## Intracellular metabolites of Sinorhizobium meliloti strains cured of pSymA and/or pSymB in M9-sucrose (HILIC negative mode)

The alfalfa symbiont Sinorhizobium meliloti has a multipartite genome: a chromosome, the pSymA megaplasmid and the pSymB chromid, with pSymB carrying many transport and carbohydrate-metabolism genes. Wild-type Rm2011 and strains lacking pSymA, pSymB or both were grown in minimal M9 medium with sucrose as the carbon source. Intracellular extracts were taken across the growth curve and analysed by HILIC LC-MS in negative ion mode.

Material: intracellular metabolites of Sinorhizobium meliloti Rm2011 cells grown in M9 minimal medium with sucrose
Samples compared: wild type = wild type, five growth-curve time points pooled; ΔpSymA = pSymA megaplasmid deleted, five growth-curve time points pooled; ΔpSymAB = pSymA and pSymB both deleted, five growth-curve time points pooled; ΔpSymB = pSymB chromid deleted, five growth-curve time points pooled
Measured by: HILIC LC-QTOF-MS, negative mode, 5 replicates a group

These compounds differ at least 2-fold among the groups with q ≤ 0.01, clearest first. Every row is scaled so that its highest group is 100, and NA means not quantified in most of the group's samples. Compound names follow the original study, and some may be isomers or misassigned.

Trehalose	wild type = 10, ΔpSymA = 11, ΔpSymAB = 76, ΔpSymB = 100
PG 33:1	wild type = 24, ΔpSymA = 25, ΔpSymAB = 87, ΔpSymB = 100
PG 35:2	wild type = 36, ΔpSymA = 23, ΔpSymAB = 67, ΔpSymB = 100
Sucrose	wild type = 12, ΔpSymA = 7, ΔpSymAB = 39, ΔpSymB = 100
Pantothenic acid	wild type = 100, ΔpSymA = 49, ΔpSymAB = 10, ΔpSymB = 35
N-Acetylgalactosamine	wild type = 53, ΔpSymA = 100, ΔpSymAB = 32, ΔpSymB = 35
Inosine	wild type = 23, ΔpSymA = 31, ΔpSymAB = 100, ΔpSymB = 61
Adenosine	wild type = 22, ΔpSymA = 20, ΔpSymAB = 100, ΔpSymB = 52
PG 37:2	wild type = 39, ΔpSymA = 33, ΔpSymAB = 86, ΔpSymB = 100
Galactose	wild type = 20, ΔpSymA = 18, ΔpSymAB = 41, ΔpSymB = 100
Glutathione	wild type = 24, ΔpSymA = 90, ΔpSymAB = 100, ΔpSymB = 31
Deoxyinosine	wild type = 23, ΔpSymA = 33, ΔpSymAB = 81, ΔpSymB = 100
cGMP	wild type = 32, ΔpSymA = 100, ΔpSymAB = 81, ΔpSymB = 39
ADP	wild type = 34, ΔpSymA = 87, ΔpSymAB = 100, ΔpSymB = 45
Serine	wild type = 34, ΔpSymA = 41, ΔpSymAB = 100, ΔpSymB = 57
Adenine	wild type = 37, ΔpSymA = 40, ΔpSymAB = 100, ΔpSymB = 97

Trehalose, sucrose and galactose are highest in the strain without pSymB and also raised in the double-cured strain, while wild type and the pSymA-cured strain stay low. Pantothenic acid instead peaks in wild type. Values pool samples from exponential and stationary growth, so they reflect the whole growth curve rather than a single phase.